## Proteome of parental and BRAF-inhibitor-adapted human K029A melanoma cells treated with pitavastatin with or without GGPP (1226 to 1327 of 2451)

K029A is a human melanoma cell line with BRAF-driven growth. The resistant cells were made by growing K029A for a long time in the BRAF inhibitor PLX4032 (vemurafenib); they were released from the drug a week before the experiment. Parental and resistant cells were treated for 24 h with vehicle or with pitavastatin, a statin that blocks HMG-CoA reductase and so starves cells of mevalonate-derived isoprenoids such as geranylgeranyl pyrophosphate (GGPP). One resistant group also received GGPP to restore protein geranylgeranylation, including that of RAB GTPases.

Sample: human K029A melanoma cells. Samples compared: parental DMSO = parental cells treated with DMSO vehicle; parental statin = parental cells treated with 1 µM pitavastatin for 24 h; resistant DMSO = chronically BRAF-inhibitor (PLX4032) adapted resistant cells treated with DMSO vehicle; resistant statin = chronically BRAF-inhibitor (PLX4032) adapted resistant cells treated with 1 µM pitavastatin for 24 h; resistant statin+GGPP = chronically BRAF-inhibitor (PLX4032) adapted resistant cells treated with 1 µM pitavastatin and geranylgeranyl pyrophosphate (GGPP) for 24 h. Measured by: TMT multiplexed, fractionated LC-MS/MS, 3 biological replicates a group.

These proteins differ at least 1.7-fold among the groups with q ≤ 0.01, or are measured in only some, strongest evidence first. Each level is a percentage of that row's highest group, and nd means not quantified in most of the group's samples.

H1-2 – Histone H1.2 [P16403] — parental DMSO = 100, parental statin = 100, resistant DMSO = 43, resistant statin = 33, resistant statin+GGPP = 44
MCM7 – DNA replication licensing factor MCM7 [P33993] — parental DMSO = 44, parental statin = 45, resistant DMSO = 96, resistant statin = 82, resistant statin+GGPP = 100
DMXL2 – DmX-like protein 2 [Q8TDJ6] — parental DMSO = 100, parental statin = 94, resistant DMSO = 44, resistant statin = 46, resistant statin+GGPP = 47
TOR1AIP2 – Torsin-1A-interacting protein 2 [Q8NFQ8] — parental DMSO = 44, parental statin = 45, resistant DMSO = 90, resistant statin = 100, resistant statin+GGPP = 84
PEAK1 – Inactive tyrosine-protein kinase PEAK1 [Q9H792] — parental DMSO = 100, parental statin = 94, resistant DMSO = 46, resistant statin = 43, resistant statin+GGPP = 38
FAHD1 – Oxaloacetate tautomerase FAHD1, mitochondrial [Q6P587] — parental DMSO = 95, parental statin = 100, resistant DMSO = 46, resistant statin = 51, resistant statin+GGPP = 44
MAGT1 – Magnesium transporter protein 1 [A0A087WU53] — parental DMSO = 97, parental statin = 100, resistant DMSO = 44, resistant statin = 53, resistant statin+GGPP = 46
SASS6 – Spindle assembly abnormal protein 6 homolog [Q6UVJ0] — parental DMSO = 46, parental statin = 40, resistant DMSO = 100, resistant statin = 53, resistant statin+GGPP = 87
GPSM1 – G-protein-signaling modulator 1 [A0A0A0MRC4] — parental DMSO = 40, parental statin = 40, resistant DMSO = 100, resistant statin = 99, resistant statin+GGPP = 97
SH3BP1 – SH3 domain-binding protein 1 [Q9Y3L3] — parental DMSO = 100, parental statin = 95, resistant DMSO = 47, resistant statin = 46, resistant statin+GGPP = 44
TTI2 – TELO2-interacting protein 2 [Q6NXR4] — parental DMSO = 47, parental statin = 44, resistant DMSO = 99, resistant statin = 87, resistant statin+GGPP = 100
GNS – N-acetylglucosamine-6-sulfatase [F6S8M0] — parental DMSO = 100, parental statin = 100, resistant DMSO = 46, resistant statin = 44, resistant statin+GGPP = 41
UBE2S – Ubiquitin-conjugating enzyme E2 S [Q16763] — parental DMSO = 61, parental statin = 54, resistant DMSO = 100, resistant statin = 43, resistant statin+GGPP = 90
ANXA5 – Annexin A5 [P08758] — parental DMSO = 100, parental statin = 91, resistant DMSO = 47, resistant statin = 46, resistant statin+GGPP = 44
THEM4 – Acyl-coenzyme A thioesterase THEM4 [Q5T1C6] — parental DMSO = 44, parental statin = 47, resistant DMSO = 98, resistant statin = 100, resistant statin+GGPP = 85
EFHD2 – EF-hand domain-containing protein D2 [Q96C19] — parental DMSO = 50, parental statin = 44, resistant DMSO = 97, resistant statin = 85, resistant statin+GGPP = 100
DOCK7 – Dedicator of cytokinesis protein 7 [Q96N67] — parental DMSO = 100, parental statin = 100, resistant DMSO = 45, resistant statin = 50, resistant statin+GGPP = 49
CD2AP – CD2-associated protein [Q9Y5K6] — parental DMSO = 100, parental statin = 100, resistant DMSO = 49, resistant statin = 48, resistant statin+GGPP = 45
ZHX3 – Zinc fingers and homeoboxes protein 3 [Q9H4I2] — parental DMSO = 45, parental statin = 46, resistant DMSO = 100, resistant statin = 94, resistant statin+GGPP = 99
MCM6 – DNA replication licensing factor MCM6 [Q14566] — parental DMSO = 46, parental statin = 45, resistant DMSO = 97, resistant statin = 86, resistant statin+GGPP = 100
CDKN2AIP – CDKN2A-interacting protein [Q9NXV6] — parental DMSO = 45, parental statin = 46, resistant DMSO = 98, resistant statin = 100, resistant statin+GGPP = 96
GPX1 – Glutathione peroxidase 1 [P07203] — parental DMSO = 100, parental statin = 100, resistant DMSO = 50, resistant statin = 47, resistant statin+GGPP = 45
FOCAD – Focadhesin [Q5VW36] — parental DMSO = 46, parental statin = 45, resistant DMSO = 94, resistant statin = 97, resistant statin+GGPP = 100
LRRC8E – Volume-regulated anion channel subunit LRRC8E [Q6NSJ5] — parental DMSO = 37, parental statin = 37, resistant DMSO = 91, resistant statin = 100, resistant statin+GGPP = 100
DYNC1H1 – Cytoplasmic dynein 1 heavy chain 1 [Q14204] — parental DMSO = 100, parental statin = 100, resistant DMSO = 45, resistant statin = 50, resistant statin+GGPP = 49
MAP3K2 – Mitogen-activated protein kinase kinase kinase 2 [Q9Y2U5] — parental DMSO = 100, parental statin = 88, resistant DMSO = 68, resistant statin = 36, resistant statin+GGPP = 59
GTPBP1 – GTP-binding protein 1 [O00178] — parental DMSO = 100, parental statin = 97, resistant DMSO = 45, resistant statin = 45, resistant statin+GGPP = 51
SPINDOC – Spindlin interactor and repressor of chromatin-binding protein [Q9BUA3] — parental DMSO = 43, parental statin = 46, resistant DMSO = 82, resistant statin = 75, resistant statin+GGPP = 100
NFKB2 – Nuclear factor NF-kappa-B p100 subunit [Q00653] — parental DMSO = 43, parental statin = 44, resistant DMSO = 81, resistant statin = 100, resistant statin+GGPP = 78
PARD6G – Partitioning defective 6 homolog gamma [Q9BYG4] — parental DMSO = 98, parental statin = 100, resistant DMSO = 45, resistant statin = 44, resistant statin+GGPP = 42
SYTL4 – Synaptotagmin-like protein 4 [Q96C24] — parental DMSO = 98, parental statin = 100, resistant DMSO = 43, resistant statin = 56, resistant statin+GGPP = 44
PPP1R14B – Protein phosphatase 1 regulatory subunit 14B [Q96C90] — parental DMSO = 43, parental statin = 43, resistant DMSO = 96, resistant statin = 100, resistant statin+GGPP = 95
PRKCZ – Protein kinase C zeta type [Q05513] — parental DMSO = 87, parental statin = 100, resistant DMSO = 32, resistant statin = 35, resistant statin+GGPP = 36
CALCOCO1 – Calcium-binding and coiled-coil domain-containing protein 1 [Q9P1Z2] — parental DMSO = 43, parental statin = 46, resistant DMSO = 67, resistant statin = 100, resistant statin+GGPP = 58
RNF185 – E3 ubiquitin-protein ligase RNF185 [Q96GF1] — parental DMSO = 100, parental statin = 100, resistant DMSO = 36, resistant statin = 41, resistant statin+GGPP = 35
DNAJC13 – DnaJ homolog subfamily C member 13 [O75165] — parental DMSO = 99, parental statin = 100, resistant DMSO = 45, resistant statin = 52, resistant statin+GGPP = 49
PLOD1 – Procollagen-lysine,2-oxoglutarate 5-dioxygenase 1 [Q02809] — parental DMSO = 44, parental statin = 46, resistant DMSO = 80, resistant statin = 100, resistant statin+GGPP = 82
ASF1A – Histone chaperone ASF1A [Q9Y294] — parental DMSO = 44, parental statin = 42, resistant DMSO = 93, resistant statin = 100, resistant statin+GGPP = 99
ACD – Adrenocortical dysplasia protein homolog [Q96AP0] — parental DMSO = 37, parental statin = 35, resistant DMSO = 100, resistant statin = 77, resistant statin+GGPP = 91
COQ5 – 2-methoxy-6-polyprenyl-1,4-benzoquinol methylase, mitochondrial [Q5HYK3] — parental DMSO = 100, parental statin = 92, resistant DMSO = 77, resistant statin = 45, resistant statin+GGPP = 42
OTUD5 – OTU domain-containing protein 5 [Q96G74] — parental DMSO = 45, parental statin = 47, resistant DMSO = 100, resistant statin = 76, resistant statin+GGPP = 96
WASHC2A – WASH complex subunit 2A [Q641Q2] — parental DMSO = 100, parental statin = 96, resistant DMSO = 43, resistant statin = 45, resistant statin+GGPP = 39
KIF16B – Kinesin-like protein KIF16B [Q96L93] — parental DMSO = 97, parental statin = 100, resistant DMSO = 45, resistant statin = 53, resistant statin+GGPP = 49
HMMR – Hyaluronan mediated motility receptor [O75330] — parental DMSO = 78, parental statin = 80, resistant DMSO = 100, resistant statin = 43, resistant statin+GGPP = 100
KIF1B – Kinesin-like protein KIF1B [O60333] — parental DMSO = 99, parental statin = 100, resistant DMSO = 45, resistant statin = 49, resistant statin+GGPP = 51
PIGB – Mannosyltransferase [F5H1S1] — parental DMSO = 100, parental statin = 96, resistant DMSO = 39, resistant statin = 38, resistant statin+GGPP = 40
NFATC2 – Nuclear factor of activated T-cells, cytoplasmic 2 [Q13469] — parental DMSO = 38, parental statin = 42, resistant DMSO = 87, resistant statin = 100, resistant statin+GGPP = 78
MAD2L1BP – MAD2L1-binding protein [Q15013] — parental DMSO = 100, parental statin = 93, resistant DMSO = 38, resistant statin = 35, resistant statin+GGPP = 41
DNAJC8 – DnaJ homolog subfamily C member 8 [O75937] — parental DMSO = 100, parental statin = 90, resistant DMSO = 50, resistant statin = 46, resistant statin+GGPP = 45
PGM1 – Phosphoglucomutase-1 [P36871] — parental DMSO = 100, parental statin = 96, resistant DMSO = 46, resistant statin = 51, resistant statin+GGPP = 45
MIA2 – Melanoma inhibitory activity protein 2 [Q96PC5] — parental DMSO = 44, parental statin = 47, resistant DMSO = 82, resistant statin = 100, resistant statin+GGPP = 76
DECR2 – Peroxisomal 2,4-dienoyl-CoA reductase [(3E)-enoyl-CoA-producing] [Q9NUI1] — parental DMSO = 99, parental statin = 100, resistant DMSO = 42, resistant statin = 52, resistant statin+GGPP = 43
MCM4 – DNA replication licensing factor MCM4 [A0A3B3IT92] — parental DMSO = 46, parental statin = 45, resistant DMSO = 100, resistant statin = 86, resistant statin+GGPP = 98
GRK6 – G protein-coupled receptor kinase 6 [P43250] — parental DMSO = 100, parental statin = 96, resistant DMSO = 41, resistant statin = 39, resistant statin+GGPP = 43
CSRP1 – Cysteine and glycine-rich protein 1 [P21291] — parental DMSO = 48, parental statin = 46, resistant DMSO = 94, resistant statin = 100, resistant statin+GGPP = 100
KIF13A – Kinesin-like protein KIF13A [Q9H1H9] — parental DMSO = 93, parental statin = 100, resistant DMSO = 46, resistant statin = 57, resistant statin+GGPP = 43
UHRF1 – E3 ubiquitin-protein ligase UHRF1 [A0A087WTW0] — parental DMSO = 47, parental statin = 46, resistant DMSO = 98, resistant statin = 52, resistant statin+GGPP = 100
RANBP10 – Ran-binding protein 10 [R4GMX8] — parental DMSO = 96, parental statin = 100, resistant DMSO = 45, resistant statin = 50, resistant statin+GGPP = 50
CPS1 – Carbamoyl-phosphate synthase [ammonia], mitochondrial [P31327] — parental DMSO = 33, parental statin = 40, resistant DMSO = 82, resistant statin = 100, resistant statin+GGPP = 80
RAB8B – Ras-related protein Rab-8B [Q92930] — parental DMSO = 100, parental statin = 90, resistant DMSO = 55, resistant statin = 43, resistant statin+GGPP = 56
SCD – Stearoyl-CoA desaturase [O00767] — parental DMSO = 73, parental statin = 100, resistant DMSO = 36, resistant statin = 38, resistant statin+GGPP = 33
SOX13 – Transcription factor SOX-13 [Q9UN79] — parental DMSO = 100, parental statin = 99, resistant DMSO = 43, resistant statin = 49, resistant statin+GGPP = 41
PSME2 – Proteasome activator complex subunit 2 [A0A087X1Z3] — parental DMSO = 49, parental statin = 45, resistant DMSO = 100, resistant statin = 93, resistant statin+GGPP = 91
LAMB2 – Laminin subunit beta-2 [P55268] — parental DMSO = 98, parental statin = 100, resistant DMSO = 40, resistant statin = 96, resistant statin+GGPP = 48
SLC38A7 – Sodium-coupled neutral amino acid transporter 7 [Q9NVC3] — parental DMSO = 100, parental statin = 97, resistant DMSO = 41, resistant statin = 50, resistant statin+GGPP = 40
UHRF2 – E3 ubiquitin-protein ligase UHRF2 [Q96PU4] — parental DMSO = 46, parental statin = 47, resistant DMSO = 95, resistant statin = 100, resistant statin+GGPP = 97
RABGGTB – Geranylgeranyl transferase type-2 subunit beta [P53611] — parental DMSO = 49, parental statin = 45, resistant DMSO = 100, resistant statin = 73, resistant statin+GGPP = 96
GNAO1 – Guanine nucleotide-binding protein G(o) subunit alpha [P09471] — parental DMSO = 100, parental statin = 99, resistant DMSO = 45, resistant statin = 52, resistant statin+GGPP = 41
VANGL1 – Vang-like protein 1 [Q8TAA9] — parental DMSO = 43, parental statin = 51, resistant DMSO = 82, resistant statin = 100, resistant statin+GGPP = 83
KANK1 – KN motif and ankyrin repeat domain-containing protein 1 [Q14678] — parental DMSO = 97, parental statin = 100, resistant DMSO = 47, resistant statin = 47, resistant statin+GGPP = 46
CDCA3 – Cell division cycle-associated protein 3 [Q99618] — parental DMSO = 100, parental statin = 90, resistant DMSO = 67, resistant statin = 40, resistant statin+GGPP = 82
PRKRA – Interferon-inducible double-stranded RNA-dependent protein kinase activator A [O75569] — parental DMSO = 100, parental statin = 97, resistant DMSO = 44, resistant statin = 45, resistant statin+GGPP = 44
PYGO2 – Pygopus homolog 2 [Q9BRQ0] — parental DMSO = 41, parental statin = 38, resistant DMSO = 98, resistant statin = 100, resistant statin+GGPP = 81
ERCC1 – DNA excision repair protein ERCC-1 [P07992] — parental DMSO = 41, parental statin = 41, resistant DMSO = 100, resistant statin = 82, resistant statin+GGPP = 86
DCXR – L-xylulose reductase [Q7Z4W1] — parental DMSO = 100, parental statin = 99, resistant DMSO = 47, resistant statin = 49, resistant statin+GGPP = 46
CIT – Citron Rho-interacting kinase [O14578] — parental DMSO = 100, parental statin = 98, resistant DMSO = 49, resistant statin = 46, resistant statin+GGPP = 51
AACS – Acetoacetyl-CoA synthetase [Q86V21] — parental DMSO = 53, parental statin = 45, resistant DMSO = 100, resistant statin = 91, resistant statin+GGPP = 99
TRMT2A – tRNA (uracil-5-)-methyltransferase homolog A [F2Z2W7] — parental DMSO = 99, parental statin = 100, resistant DMSO = 47, resistant statin = 46, resistant statin+GGPP = 46
SPART – Spartin [Q8N0X7] — parental DMSO = 100, parental statin = 94, resistant DMSO = 74, resistant statin = 43, resistant statin+GGPP = 66
TWSG1 – Twisted gastrulation protein homolog 1 [Q9GZX9] — parental DMSO = 100, parental statin = 89, resistant DMSO = 45, resistant statin = 35, resistant statin+GGPP = 57
FZD1 – Frizzled-1 [Q9UP38] — parental DMSO = 38, parental statin = 42, resistant DMSO = 67, resistant statin = 100, resistant statin+GGPP = 67
ATP6V1D – V-type proton ATPase subunit D [Q9Y5K8] — parental DMSO = 100, parental statin = 99, resistant DMSO = 41, resistant statin = 47, resistant statin+GGPP = 44
GPATCH4 – G patch domain-containing protein 4 [Q5T3I0] — parental DMSO = 44, parental statin = 46, resistant DMSO = 100, resistant statin = 77, resistant statin+GGPP = 95
TUT1 – Speckle targeted PIP5K1A-regulated poly(A) polymerase [F5H0R1] — parental DMSO = 48, parental statin = 46, resistant DMSO = 97, resistant statin = 63, resistant statin+GGPP = 100
TCF25 – Ribosome quality control complex subunit TCF25 [Q9BQ70] — parental DMSO = 100, parental statin = 100, resistant DMSO = 45, resistant statin = 46, resistant statin+GGPP = 44
GSPT1 – Eukaryotic peptide chain release factor GTP-binding subunit ERF3A [P15170] — parental DMSO = 47, parental statin = 46, resistant DMSO = 94, resistant statin = 91, resistant statin+GGPP = 100
DEPDC7 – DEP domain-containing protein 7 [Q96QD5] — parental DMSO = 39, parental statin = 45, resistant DMSO = 100, resistant statin = 72, resistant statin+GGPP = 89
ACTN4 – Alpha-actinin-4 [O43707] — parental DMSO = 47, parental statin = 46, resistant DMSO = 90, resistant statin = 100, resistant statin+GGPP = 96
TRIO – Triple functional domain protein [O75962] — parental DMSO = 100, parental statin = 99, resistant DMSO = 48, resistant statin = 46, resistant statin+GGPP = 52
LDAH – Lipid droplet-associated hydrolase [B5MDU6] — parental DMSO = 96, parental statin = 100, resistant DMSO = 44, resistant statin = 47, resistant statin+GGPP = 44
AARS2 – Alanine--tRNA ligase, mitochondrial [Q5JTZ9] — parental DMSO = 100, parental statin = 98, resistant DMSO = 45, resistant statin = 58, resistant statin+GGPP = 52
INPP4B – Type II inositol 3,4-bisphosphate 4-phosphatase [E7EQN9] — parental DMSO = 100, parental statin = 92, resistant DMSO = 48, resistant statin = 39, resistant statin+GGPP = 50
MOV10 – Helicase MOV-10 [Q9HCE1] — parental DMSO = 47, parental statin = 46, resistant DMSO = 83, resistant statin = 100, resistant statin+GGPP = 90
SPTBN1 – Spectrin beta chain, non-erythrocytic 1 [Q01082] — parental DMSO = 100, parental statin = 99, resistant DMSO = 47, resistant statin = 52, resistant statin+GGPP = 46
ZPR1 – Zinc finger protein ZPR1 [O75312] — parental DMSO = 49, parental statin = 46, resistant DMSO = 95, resistant statin = 94, resistant statin+GGPP = 100
TRIM25 – E3 ubiquitin/ISG15 ligase TRIM25 [Q14258] — parental DMSO = 100, parental statin = 99, resistant DMSO = 46, resistant statin = 50, resistant statin+GGPP = 57
UEVLD – Ubiquitin-conjugating enzyme E2 variant 3 [Q8IX04] — parental DMSO = 100, parental statin = 89, resistant DMSO = 40, resistant statin = 41, resistant statin+GGPP = 45
DDX20 – Probable ATP-dependent RNA helicase DDX20 [Q9UHI6] — parental DMSO = 48, parental statin = 46, resistant DMSO = 100, resistant statin = 84, resistant statin+GGPP = 97
DYNC2H1 – Cytoplasmic dynein 2 heavy chain 1 [Q8NCM8] — parental DMSO = 48, parental statin = 46, resistant DMSO = 96, resistant statin = 92, resistant statin+GGPP = 100
EXO1 – Exonuclease 1 [Q9UQ84] — parental DMSO = 100, parental statin = 92, resistant DMSO = 77, resistant statin = 43, resistant statin+GGPP = 72
FBXL19 – F-box/LRR-repeat protein 19 [Q6PCT2] — parental DMSO = 40, parental statin = 39, resistant DMSO = 99, resistant statin = 100, resistant statin+GGPP = 84
ALS2 – Alsin [Q96Q42] — parental DMSO = 91, parental statin = 100, resistant DMSO = 38, resistant statin = 37, resistant statin+GGPP = 31